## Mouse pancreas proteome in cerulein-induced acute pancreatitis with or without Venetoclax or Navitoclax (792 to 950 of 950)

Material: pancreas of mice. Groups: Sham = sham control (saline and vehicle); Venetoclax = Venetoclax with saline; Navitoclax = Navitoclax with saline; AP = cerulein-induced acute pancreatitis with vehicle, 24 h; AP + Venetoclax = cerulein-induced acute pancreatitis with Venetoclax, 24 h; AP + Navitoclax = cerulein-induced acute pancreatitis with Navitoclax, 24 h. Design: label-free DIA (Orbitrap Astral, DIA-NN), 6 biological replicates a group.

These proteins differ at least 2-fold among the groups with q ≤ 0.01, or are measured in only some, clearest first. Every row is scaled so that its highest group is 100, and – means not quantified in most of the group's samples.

Fkbp7 (Peptidyl-prolyl cis-trans isomerase FKBP7): Sham = 36, Venetoclax = 49, Navitoclax = 100, AP = 50, AP + Venetoclax = 68, AP + Navitoclax = 88; Psmg3 (Proteasome assembly chaperone 3): Sham = 49, Venetoclax = 65, Navitoclax = 72, AP = 74, AP + Venetoclax = 100, AP + Navitoclax = 86; Naaa (N-acylethanolamine-hydrolyzing acid amidase): Sham = 37, Venetoclax = 59, Navitoclax = 89, AP = 100, AP + Venetoclax = 90, AP + Navitoclax = 74; Evl (Ena/VASP-like protein): Sham = 29, Venetoclax = 48, Navitoclax = 72, AP = 100, AP + Venetoclax = 90, AP + Navitoclax = 78; Matn4 (Matrilin-4): Sham = 50, Venetoclax = 56, Navitoclax = 52, AP = 83, AP + Venetoclax = 100, AP + Navitoclax = 79; Cldn4 (Claudin-4): Sham = –, Venetoclax = –, Navitoclax = –, AP = 44, AP + Venetoclax = 89, AP + Navitoclax = 100; Prdm2 (PR domain zinc finger protein 2): Sham = 45, Venetoclax = 45, Navitoclax = 49, AP = 95, AP + Venetoclax = 72, AP + Navitoclax = 100; Nfkbia (NF-kappa-B inhibitor alpha): Sham = 48, Venetoclax = 58, Navitoclax = 58, AP = 98, AP + Venetoclax = 100, AP + Navitoclax = 88; Parm1 (Prostate androgen-regulated mucin-like protein 1 homolog): Sham = 100, Venetoclax = 83, Navitoclax = 67, AP = 56, AP + Venetoclax = 39, AP + Navitoclax = –; Serpinb6b (NK13): Sham = 47, Venetoclax = 48, Navitoclax = 62, AP = 100, AP + Venetoclax = 89, AP + Navitoclax = 89; H1-5 (Histone H1.5): Sham = 48, Venetoclax = 56, Navitoclax = 67, AP = 85, AP + Venetoclax = 85, AP + Navitoclax = 100; Ino80 (Chromatin-remodeling ATPase INO80): Sham = 40, Venetoclax = 58, Navitoclax = 46, AP = 100, AP + Venetoclax = 76, AP + Navitoclax = 65; Enpp2 (Autotaxin): Sham = 39, Venetoclax = 50, Navitoclax = 57, AP = 80, AP + Venetoclax = 66, AP + Navitoclax = 100; Sp100 (Nuclear autoantigen Sp-100): Sham = 34, Venetoclax = 62, Navitoclax = 79, AP = 100, AP + Venetoclax = 95, AP + Navitoclax = 77; Gvin1 (Interferon-induced very large GTPase 1): Sham = 38, Venetoclax = 59, Navitoclax = 85, AP = 74, AP + Venetoclax = 100, AP + Navitoclax = 80; Pola2 (DNA polymerase alpha subunit B): Sham = 45, Venetoclax = 45, Navitoclax = 56, AP = 72, AP + Venetoclax = 91, AP + Navitoclax = 100; Myzap (Myocardial zonula adherens protein): Sham = 96, Venetoclax = 100, Navitoclax = 94, AP = 81, AP + Venetoclax = 47, AP + Navitoclax = 56; Celf2 (CUGBP Elav-like family member 2): Sham = 48, Venetoclax = 62, Navitoclax = 85, AP = 99, AP + Venetoclax = 100, AP + Navitoclax = 93; P01643 (Ig kappa chain V-V region MOPC 173): Sham = 30, Venetoclax = 36, Navitoclax = 53, AP = 58, AP + Venetoclax = 100, AP + Navitoclax = 92; Rassf2 (Ras association domain-containing protein 2): Sham = 35, Venetoclax = 46, Navitoclax = 72, AP = 100, AP + Venetoclax = 73, AP + Navitoclax = 80; Samd9l (Sterile alpha motif domain-containing protein 9-like): Sham = 46, Venetoclax = 70, Navitoclax = 86, AP = 73, AP + Venetoclax = 100, AP + Navitoclax = 80; Lrp1 (Prolow-density lipoprotein receptor-related protein 1): Sham = 45, Venetoclax = 67, Navitoclax = 100, AP = 65, AP + Venetoclax = 92, AP + Navitoclax = 99; Top2a (DNA topoisomerase 2-alpha): Sham = –, Venetoclax = 35, Navitoclax = 61, AP = 40, AP + Venetoclax = 63, AP + Navitoclax = 100.
Reg3d (Reg III delta): Sham = 42, Venetoclax = 78, Navitoclax = 68, AP = 32, AP + Venetoclax = 89, AP + Navitoclax = 100; Filip1l (Filamin A-interacting protein 1-like): Sham = 48, Venetoclax = 68, Navitoclax = 95, AP = 98, AP + Venetoclax = 100, AP + Navitoclax = 93; Gnat2 (Guanine nucleotide-binding protein G(t) subunit alpha-2): Sham = 100, Venetoclax = 78, Navitoclax = 68, AP = 41, AP + Venetoclax = –, AP + Navitoclax = 39; Xdh (Xanthine dehydrogenase/oxidase): Sham = 47, Venetoclax = 62, Navitoclax = 88, AP = 73, AP + Venetoclax = 91, AP + Navitoclax = 100; Col28a1 (Collagen alpha-1(XXVIII) chain): Sham = 43, Venetoclax = 38, Navitoclax = 63, AP = 100, AP + Venetoclax = –, AP + Navitoclax = 32; Fgl1 (Fibrinogen-like protein 1): Sham = –, Venetoclax = 34, Navitoclax = 46, AP = 41, AP + Venetoclax = 51, AP + Navitoclax = 100; Bsdc1 (BSD domain-containing protein 1): Sham = 82, Venetoclax = 100, Navitoclax = 80, AP = 49, AP + Venetoclax = 55, AP + Navitoclax = 48; Pdx1 (Pancreas/duodenum homeobox protein 1): Sham = 100, Venetoclax = 95, Navitoclax = 92, AP = 49, AP + Venetoclax = 46, AP + Navitoclax = –; Ppp1r18 (Phostensin): Sham = 38, Venetoclax = 50, Navitoclax = 76, AP = 70, AP + Venetoclax = 86, AP + Navitoclax = 100; Plekha2 (Pleckstrin homology domain-containing family A member 2): Sham = 49, Venetoclax = 57, Navitoclax = 64, AP = 77, AP + Venetoclax = 79, AP + Navitoclax = 100; H2-Ab1 (H-2 class II histocompatibility antigen, A-D beta chain): Sham = 42, Venetoclax = 31, Navitoclax = 43, AP = 100, AP + Venetoclax = 42, AP + Navitoclax = 42; Uqcc3 (Ubiquinol-cytochrome-c reductase complex assembly factor 3): Sham = 45, Venetoclax = 35, Navitoclax = 31, AP = 100, AP + Venetoclax = 45, AP + Navitoclax = 41; Def6 (Differentially expressed in FDCP 6): Sham = 47, Venetoclax = 56, Navitoclax = 91, AP = 99, AP + Venetoclax = 100, AP + Navitoclax = 100; Kmt2b (Histone-lysine N-methyltransferase 2B): Sham = 45, Venetoclax = 38, Navitoclax = –, AP = 57, AP + Venetoclax = 100, AP + Navitoclax = 89; Fosl1 (Fos-related antigen 1): Sham = –, Venetoclax = –, Navitoclax = –, AP = 39, AP + Venetoclax = 62, AP + Navitoclax = 100; Alg12 (Dol-P-Man:Man(7)GlcNAc(2)-PP-Dol alpha-1,6-mannosyltransferase): Sham = 59, Venetoclax = 57, Navitoclax = 49, AP = 86, AP + Venetoclax = 99, AP + Navitoclax = 100; Spon1 (Spondin-1): Sham = 77, Venetoclax = 87, Navitoclax = 100, AP = 49, AP + Venetoclax = 61, AP + Navitoclax = 59; Rpl14 (Large ribosomal subunit protein eL14): Sham = 57, Venetoclax = 54, Navitoclax = 50, AP = 96, AP + Venetoclax = 97, AP + Navitoclax = 100; Alox5 (Polyunsaturated fatty acid 5-lipoxygenase): Sham = 47, Venetoclax = 67, Navitoclax = 84, AP = 73, AP + Venetoclax = 94, AP + Navitoclax = 100; Pola1 (DNA polymerase alpha catalytic subunit): Sham = 41, Venetoclax = 58, Navitoclax = 77, AP = 82, AP + Venetoclax = 83, AP + Navitoclax = 100; Try4 (Trypsin-4): Sham = 53, Venetoclax = 62, Navitoclax = 49, AP = 100, AP + Venetoclax = 83, AP + Navitoclax = 65; Irs1 (Insulin receptor substrate 1): Sham = 100, Venetoclax = 76, Navitoclax = 76, AP = 75, AP + Venetoclax = 58, AP + Navitoclax = 41; Syde1 (Rho GTPase-activating protein SYDE1): Sham = 43, Venetoclax = 50, Navitoclax = –, AP = 89, AP + Venetoclax = 89, AP + Navitoclax = 100.
Apoc3 (Apolipoprotein C-III): Sham = 38, Venetoclax = 49, Navitoclax = 76, AP = 100, AP + Venetoclax = 61, AP + Navitoclax = 87; Cebpb (CCAAT/enhancer-binding protein beta): Sham = –, Venetoclax = 36, Navitoclax = 54, AP = 50, AP + Venetoclax = 81, AP + Navitoclax = 100; Nme6 (Nucleoside diphosphate kinase 6): Sham = 100, Venetoclax = 91, Navitoclax = 81, AP = 75, AP + Venetoclax = 47, AP + Navitoclax = 58; Stat1 (Signal transducer and activator of transcription 1): Sham = 39, Venetoclax = 71, Navitoclax = 90, AP = 69, AP + Venetoclax = 100, AP + Navitoclax = 59; Ndufab1 (Acyl carrier protein, mitochondrial): Sham = 100, Venetoclax = 93, Navitoclax = 70, AP = 51, AP + Venetoclax = 48, AP + Navitoclax = 48; Fez2 (Fasciculation and elongation protein zeta-2): Sham = 47, Venetoclax = 76, Navitoclax = 71, AP = 76, AP + Venetoclax = 87, AP + Navitoclax = 100; Gng2 (Guanine nucleotide-binding protein G(I)/G(S)/G(O) subunit gamma-2): Sham = 45, Venetoclax = 63, Navitoclax = 87, AP = 72, AP + Venetoclax = 97, AP + Navitoclax = 100; Cnn2 (Calponin-2): Sham = 44, Venetoclax = 60, Navitoclax = 71, AP = 94, AP + Venetoclax = 94, AP + Navitoclax = 100; Ifi30 (Gamma-interferon-inducible lysosomal thiol reductase): Sham = 38, Venetoclax = 62, Navitoclax = 65, AP = 84, AP + Venetoclax = 100, AP + Navitoclax = 88; Rplp1 (Large ribosomal subunit protein P1): Sham = 100, Venetoclax = 92, Navitoclax = 76, AP = 60, AP + Venetoclax = 54, AP + Navitoclax = 47; Neo1 (Neogenin): Sham = 100, Venetoclax = 76, Navitoclax = 79, AP = 47, AP + Venetoclax = 53, AP + Navitoclax = 57; Pdgfra (Platelet-derived growth factor receptor alpha): Sham = 38, Venetoclax = 63, Navitoclax = 100, AP = 56, AP + Venetoclax = 85, AP + Navitoclax = 100; Tuft1 (Tuftelin): Sham = –, Venetoclax = 44, Navitoclax = 54, AP = 72, AP + Venetoclax = 79, AP + Navitoclax = 100; Ctsh (Pro-cathepsin H): Sham = 45, Venetoclax = 62, Navitoclax = 87, AP = 80, AP + Venetoclax = 93, AP + Navitoclax = 100; Psmb9 (Proteasome subunit beta type-9): Sham = 42, Venetoclax = 52, Navitoclax = 82, AP = 100, AP + Venetoclax = 85, AP + Navitoclax = 73; Slc1a3 (Excitatory amino acid transporter 1): Sham = 100, Venetoclax = 95, Navitoclax = 83, AP = 82, AP + Venetoclax = 53, AP + Navitoclax = 48; Fam13a (Protein FAM13A): Sham = 44, Venetoclax = 52, Navitoclax = 50, AP = 100, AP + Venetoclax = 54, AP + Navitoclax = 39; Cd180 (CD180 antigen): Sham = 44, Venetoclax = 61, Navitoclax = 85, AP = 100, AP + Venetoclax = 98, AP + Navitoclax = 86; Alg10b (Dol-P-Glc:Glc(2)Man(9)GlcNAc(2)-PP-Dol alpha-1,2-glucosyltransferase): Sham = 43, Venetoclax = 46, Navitoclax = 47, AP = 100, AP + Venetoclax = 76, AP + Navitoclax = 84; Atrn (Attractin): Sham = 56, Venetoclax = 48, Navitoclax = 60, AP = 69, AP + Venetoclax = 96, AP + Navitoclax = 100; Pdcd4 (Programmed cell death protein 4): Sham = 78, Venetoclax = 72, Navitoclax = 100, AP = 99, AP + Venetoclax = 60, AP + Navitoclax = 42; Fth1 (Ferritin heavy chain): Sham = 50, Venetoclax = 58, Navitoclax = 66, AP = 84, AP + Venetoclax = 100, AP + Navitoclax = 89; Cela1 (Chymotrypsin-like elastase family member 1): Sham = 63, Venetoclax = 65, Navitoclax = 49, AP = 100, AP + Venetoclax = 84, AP + Navitoclax = 65.
Kdelr1 (ER lumen protein-retaining receptor 1): Sham = 56, Venetoclax = 52, Navitoclax = 50, AP = 100, AP + Venetoclax = 88, AP + Navitoclax = 99; Vcam1 (Vascular cell adhesion protein 1): Sham = 43, Venetoclax = 71, Navitoclax = 98, AP = 82, AP + Venetoclax = 75, AP + Navitoclax = 100; Scara3 (Scavenger receptor class A member 3): Sham = 44, Venetoclax = 60, Navitoclax = 75, AP = 56, AP + Venetoclax = 84, AP + Navitoclax = 100; Stab1 (Stabilin-1): Sham = 45, Venetoclax = 71, Navitoclax = 100, AP = 50, AP + Venetoclax = 65, AP + Navitoclax = 75; Baz1a (Bromodomain adjacent to zinc finger domain protein 1A): Sham = 50, Venetoclax = 59, Navitoclax = 76, AP = 85, AP + Venetoclax = 100, AP + Navitoclax = 95; Tpm4 (Tropomyosin alpha-4 chain): Sham = 44, Venetoclax = 67, Navitoclax = 69, AP = 90, AP + Venetoclax = 100, AP + Navitoclax = 89; LRWD1 (Leucine-rich repeat and WD repeat-containing protein 1): Sham = 46, Venetoclax = –, Navitoclax = 80, AP = 85, AP + Venetoclax = 100, AP + Navitoclax = 97; Palld (Palladin): Sham = 45, Venetoclax = 53, Navitoclax = 72, AP = 87, AP + Venetoclax = 94, AP + Navitoclax = 100; Fyb1 (FYN-binding protein 1): Sham = 40, Venetoclax = 57, Navitoclax = 73, AP = 100, AP + Venetoclax = 98, AP + Navitoclax = 95; Npc2 (NPC intracellular cholesterol transporter 2): Sham = 48, Venetoclax = 68, Navitoclax = 88, AP = 64, AP + Venetoclax = 100, AP + Navitoclax = 81; Nab2 (NGFI-A-binding protein 2): Sham = 45, Venetoclax = 71, Navitoclax = 60, AP = 75, AP + Venetoclax = 85, AP + Navitoclax = 100; Pex13 (Peroxisomal membrane protein PEX13): Sham = 45, Venetoclax = 58, Navitoclax = 68, AP = 72, AP + Venetoclax = 80, AP + Navitoclax = 100; Ckap4 (Cytoskeleton-associated protein 4): Sham = 49, Venetoclax = 69, Navitoclax = 100, AP = 63, AP + Venetoclax = 88, AP + Navitoclax = 100; Phc3 (Polyhomeotic-like protein 3): Sham = 100, Venetoclax = 100, Navitoclax = 82, AP = 56, AP + Venetoclax = 52, AP + Navitoclax = 46; Fbxo9 (F-box only protein 9): Sham = 100, Venetoclax = 92, Navitoclax = 78, AP = 69, AP + Venetoclax = 65, AP + Navitoclax = 49; Zfp82 (Zinc finger protein 82): Sham = –, Venetoclax = –, Navitoclax = 45, AP = 100, AP + Venetoclax = 98, AP + Navitoclax = 71; Smpd3 (Sphingomyelin phosphodiesterase 3): Sham = 85, Venetoclax = 84, Navitoclax = 100, AP = 67, AP + Venetoclax = 60, AP + Navitoclax = 48; F9 (Coagulation factor IX): Sham = –, Venetoclax = 43, Navitoclax = 67, AP = 64, AP + Venetoclax = 83, AP + Navitoclax = 100; Sp110 (Sp110 nuclear body protein): Sham = 37, Venetoclax = 59, Navitoclax = 74, AP = 87, AP + Venetoclax = 100, AP + Navitoclax = 65; Btk (Tyrosine-protein kinase BTK): Sham = 39, Venetoclax = 46, Navitoclax = 72, AP = 100, AP + Venetoclax = 75, AP + Navitoclax = 97; Uqcrh (Cytochrome b-c1 complex subunit 6, mitochondrial): Sham = 96, Venetoclax = 100, Navitoclax = 79, AP = 52, AP + Venetoclax = 45, AP + Navitoclax = 45; Ap1s2 (AP-1 complex subunit sigma-2): Sham = 48, Venetoclax = 69, Navitoclax = 81, AP = 91, AP + Venetoclax = 96, AP + Navitoclax = 100; Tmem106a (Transmembrane protein 106A): Sham = –, Venetoclax = 49, Navitoclax = 68, AP = 65, AP + Venetoclax = 100, AP + Navitoclax = 79.
Ptdss1 (Phosphatidylserine synthase 1): Sham = 60, Venetoclax = 52, Navitoclax = 44, AP = 82, AP + Venetoclax = 92, AP + Navitoclax = 100; Ptp4a3 (Protein tyrosine phosphatase type IVA 3): Sham = 45, Venetoclax = 59, Navitoclax = 67, AP = 86, AP + Venetoclax = 100, AP + Navitoclax = 91; Spp2 (Secreted phosphoprotein 24): Sham = 41, Venetoclax = 50, Navitoclax = 57, AP = 100, AP + Venetoclax = 61, AP + Navitoclax = 95; Ppic (Peptidyl-prolyl cis-trans isomerase C): Sham = 51, Venetoclax = 70, Navitoclax = 100, AP = 48, AP + Venetoclax = 76, AP + Navitoclax = 74; Asb3 (Ankyrin repeat and SOCS box protein 3): Sham = 45, Venetoclax = 64, Navitoclax = 66, AP = 100, AP + Venetoclax = 59, AP + Navitoclax = 60; Prg4 (Proteoglycan 4): Sham = –, Venetoclax = –, Navitoclax = 56, AP = 45, AP + Venetoclax = 56, AP + Navitoclax = 100; Sclt1 (Sodium channel and clathrin linker 1): Sham = 78, Venetoclax = –, Navitoclax = 100, AP = 66, AP + Venetoclax = 54, AP + Navitoclax = 42; Fyn (Tyrosine-protein kinase Fyn): Sham = –, Venetoclax = –, Navitoclax = 38, AP = 100, AP + Venetoclax = 69, AP + Navitoclax = –; Arhgap9 (ArhGAP9): Sham = –, Venetoclax = 50, Navitoclax = 65, AP = 88, AP + Venetoclax = 95, AP + Navitoclax = 100; Fhl2 (Four and a half LIM domains protein 2): Sham = 48, Venetoclax = 71, Navitoclax = 62, AP = 73, AP + Venetoclax = 93, AP + Navitoclax = 100; Rcn3 (Reticulocalbin-3): Sham = 39, Venetoclax = 89, Navitoclax = 100, AP = 55, AP + Venetoclax = 85, AP + Navitoclax = 68; N4bp2 (NEDD4-binding protein 2-like 2): Sham = 100, Venetoclax = 69, Navitoclax = 71, AP = 64, AP + Venetoclax = 70, AP + Navitoclax = 45; Dok3 (Docking protein 3): Sham = –, Venetoclax = 49, Navitoclax = 76, AP = 69, AP + Venetoclax = 82, AP + Navitoclax = 100; St3gal1 (CMP-N-acetylneuraminate-beta-galactosamide-alpha-2,3-sialyltransferase 1): Sham = 48, Venetoclax = 63, Navitoclax = 72, AP = 77, AP + Venetoclax = 87, AP + Navitoclax = 100; Spn (Leukosialin): Sham = –, Venetoclax = 46, Navitoclax = 57, AP = 100, AP + Venetoclax = 89, AP + Navitoclax = 89; Fmo1 (Flavin-containing monooxygenase 1): Sham = 41, Venetoclax = 48, Navitoclax = 54, AP = 100, AP + Venetoclax = 63, AP + Navitoclax = 59; Znf668 (Zinc finger protein 668): Sham = 49, Venetoclax = 46, Navitoclax = 88, AP = 100, AP + Venetoclax = 87, AP + Navitoclax = 95; Coro2a (Coronin-2A): Sham = –, Venetoclax = 45, Navitoclax = 66, AP = 100, AP + Venetoclax = 86, AP + Navitoclax = 89; Senp1 (Sentrin-specific protease 1): Sham = 49, Venetoclax = 67, Navitoclax = 86, AP = 97, AP + Venetoclax = 100, AP + Navitoclax = 88; Ptger3 (Prostaglandin E2 receptor EP3 subtype): Sham = 45, Venetoclax = 58, Navitoclax = 49, AP = 99, AP + Venetoclax = 100, AP + Navitoclax = 70; Ksr1 (Kinase suppressor of Ras 1): Sham = 52, Venetoclax = 48, Navitoclax = 69, AP = 93, AP + Venetoclax = 83, AP + Navitoclax = 100; Loxl1 (Lysyl oxidase homolog 1): Sham = 49, Venetoclax = 63, Navitoclax = 84, AP = 80, AP + Venetoclax = 87, AP + Navitoclax = 100; Fscn1 (Fascin): Sham = 41, Venetoclax = 62, Navitoclax = 100, AP = 82, AP + Venetoclax = 88, AP + Navitoclax = 91.
St3gal4 (CMP-N-acetylneuraminate-beta-galactosamide-alpha-2,3-sialyltransferase 4): Sham = 40, Venetoclax = 75, Navitoclax = 74, AP = 81, AP + Venetoclax = 97, AP + Navitoclax = 100; Hamp2 (Hepcidin-2): Sham = 73, Venetoclax = 100, Navitoclax = 63, AP = 48, AP + Venetoclax = –, AP + Navitoclax = –; Serinc3 (Serine incorporator 3): Sham = 56, Venetoclax = 52, Navitoclax = 45, AP = 81, AP + Venetoclax = 79, AP + Navitoclax = 100; Gbp3 (Guanylate-binding protein 3): Sham = 44, Venetoclax = 67, Navitoclax = 93, AP = 83, AP + Venetoclax = 100, AP + Navitoclax = 58; Fpr2 (Formyl peptide receptor 2): Sham = –, Venetoclax = –, Navitoclax = 42, AP = 61, AP + Venetoclax = 100, AP + Navitoclax = 88; Cd248 (Endosialin): Sham = 46, Venetoclax = 78, Navitoclax = 90, AP = 70, AP + Venetoclax = 100, AP + Navitoclax = 63; Pdlim7 (PDZ and LIM domain protein 7): Sham = 46, Venetoclax = 50, Navitoclax = 61, AP = 82, AP + Venetoclax = 98, AP + Navitoclax = 100; Loxl2 (Lysyl oxidase homolog 2): Sham = 46, Venetoclax = 65, Navitoclax = 96, AP = 63, AP + Venetoclax = 93, AP + Navitoclax = 100; Phyhd1 (Phytanoyl-CoA dioxygenase domain-containing protein 1): Sham = 51, Venetoclax = 45, Navitoclax = 100, AP = 90, AP + Venetoclax = 78, AP + Navitoclax = 83; Gbp7 (Guanylate-binding protein 7): Sham = 48, Venetoclax = 68, Navitoclax = 92, AP = 84, AP + Venetoclax = 100, AP + Navitoclax = 64; Fgd2 (FYVE, RhoGEF and PH domain-containing protein 2): Sham = 71, Venetoclax = –, Navitoclax = 62, AP = 100, AP + Venetoclax = 64, AP + Navitoclax = 48; Dhcr7 (7-dehydrocholesterol reductase): Sham = 54, Venetoclax = 54, Navitoclax = 48, AP = 96, AP + Venetoclax = 100, AP + Navitoclax = 99; Rgs10 (Regulator of G-protein signaling 10): Sham = 47, Venetoclax = 61, Navitoclax = 82, AP = 100, AP + Venetoclax = 75, AP + Navitoclax = 76; Rin3 (Ras and Rab interactor 3): Sham = 46, Venetoclax = 64, Navitoclax = 74, AP = 100, AP + Venetoclax = 79, AP + Navitoclax = 81; Oaf (Out at first protein homolog): Sham = –, Venetoclax = 44, Navitoclax = 79, AP = 66, AP + Venetoclax = 98, AP + Navitoclax = 100; Setx (Probable helicase senataxin): Sham = 47, Venetoclax = –, Navitoclax = –, AP = 83, AP + Venetoclax = 100, AP + Navitoclax = 78; Cst6 (Cystatin E/M): Sham = –, Venetoclax = –, Navitoclax = 44, AP = 52, AP + Venetoclax = 55, AP + Navitoclax = 100; Inpp5d (Phosphatidylinositol 3,4,5-trisphosphate 5-phosphatase 1): Sham = 48, Venetoclax = 56, Navitoclax = 78, AP = 100, AP + Venetoclax = 83, AP + Navitoclax = 93; Ifi203 (Interferon-activable protein 203): Sham = 46, Venetoclax = 56, Navitoclax = 60, AP = 100, AP + Venetoclax = 89, AP + Navitoclax = 78; Habp2 (Factor VII-activating protease): Sham = 44, Venetoclax = 65, Navitoclax = 69, AP = 63, AP + Venetoclax = 93, AP + Navitoclax = 100; P3h3 (Prolyl 3-hydroxylase 3): Sham = 48, Venetoclax = 66, Navitoclax = 100, AP = 51, AP + Venetoclax = 86, AP + Navitoclax = 99; Card9 (Caspase recruitment domain-containing protein 9): Sham = –, Venetoclax = 47, Navitoclax = 88, AP = 63, AP + Venetoclax = 91, AP + Navitoclax = 100; Ccdc88a (Girdin): Sham = –, Venetoclax = 49, Navitoclax = 64, AP = 91, AP + Venetoclax = 100, AP + Navitoclax = 64.
Mettl21A (Protein N-lysine methyltransferase METTL21A): Sham = 46, Venetoclax = –, Navitoclax = 88, AP = –, AP + Venetoclax = 91, AP + Navitoclax = 100; Sell (L-selectin): Sham = 46, Venetoclax = 52, Navitoclax = 67, AP = 87, AP + Venetoclax = 93, AP + Navitoclax = 100; Irgm2 (Immunity-related GTPase family M protein 2): Sham = 46, Venetoclax = 54, Navitoclax = 72, AP = 61, AP + Venetoclax = 100, AP + Navitoclax = 68; Parvg (Gamma-parvin): Sham = –, Venetoclax = 47, Navitoclax = 71, AP = 91, AP + Venetoclax = 94, AP + Navitoclax = 100; Basp1 (Brain acid soluble protein 1): Sham = 45, Venetoclax = 54, Navitoclax = 100, AP = 63, AP + Venetoclax = 75, AP + Navitoclax = 72; Paip2b (Polyadenylate-binding protein-interacting protein 2B): Sham = 100, Venetoclax = 93, Navitoclax = 79, AP = 55, AP + Venetoclax = 49, AP + Navitoclax = 51; Mtco1 (Cytochrome c oxidase subunit 1): Sham = 72, Venetoclax = 75, Navitoclax = 49, AP = 96, AP + Venetoclax = 79, AP + Navitoclax = 100; Mtnd5 (NADH-ubiquinone oxidoreductase chain 5): Sham = 60, Venetoclax = 57, Navitoclax = 48, AP = 94, AP + Venetoclax = 93, AP + Navitoclax = 100; Smyd2 (N-lysine methyltransferase SMYD2): Sham = 46, Venetoclax = 73, Navitoclax = 85, AP = 66, AP + Venetoclax = 100, AP + Navitoclax = 93; Ogg1 (N-glycosylase/DNA lyase): Sham = 54, Venetoclax = 48, Navitoclax = 77, AP = 100, AP + Venetoclax = 70, AP + Navitoclax = 57; Fnbp1 (Formin-binding protein 1): Sham = 49, Venetoclax = 70, Navitoclax = 100, AP = 97, AP + Venetoclax = 89, AP + Navitoclax = 98; Coq10a (Coenzyme Q-binding protein COQ10 homolog B, mitochondrial): Sham = 89, Venetoclax = 100, Navitoclax = 49, AP = 70, AP + Venetoclax = 60, AP + Navitoclax = 62; Itgb2l (Integrin beta-2-like protein): Sham = –, Venetoclax = 49, Navitoclax = 67, AP = 72, AP + Venetoclax = 87, AP + Navitoclax = 100; Rrad (GTP-binding protein RAD): Sham = –, Venetoclax = –, Navitoclax = –, AP = 43, AP + Venetoclax = 56, AP + Navitoclax = 100; Tmsb10 (Thymosin beta-10): Sham = –, Venetoclax = –, Navitoclax = –, AP = 59, AP + Venetoclax = 100, AP + Navitoclax = 98; Igkv4-59 (Immunoglobulin kappa variable 4-59): Sham = –, Venetoclax = –, Navitoclax = –, AP = 48, AP + Venetoclax = 100, AP + Navitoclax = 66; Slfn9 (Schlafen family member 9): Sham = –, Venetoclax = 61, Navitoclax = 69, AP = 56, AP + Venetoclax = 73, AP + Navitoclax = 100; Eif4e3 (Eukaryotic translation initiation factor 4E type 3): Sham = –, Venetoclax = 58, Navitoclax = 75, AP = 59, AP + Venetoclax = 100, AP + Navitoclax = –; Nsmce1 (Non-structural maintenance of chromosomes element 1 homolog): Sham = –, Venetoclax = –, Navitoclax = –, AP = 85, AP + Venetoclax = 100, AP + Navitoclax = 90; Med29 (Mediator of RNA polymerase II transcription subunit 29): Sham = –, Venetoclax = –, Navitoclax = 100, AP = 90, AP + Venetoclax = 95, AP + Navitoclax = –; Trpc5 (Short transient receptor potential channel 5): Sham = –, Venetoclax = 96, Navitoclax = –, AP = –, AP + Venetoclax = –, AP + Navitoclax = 100.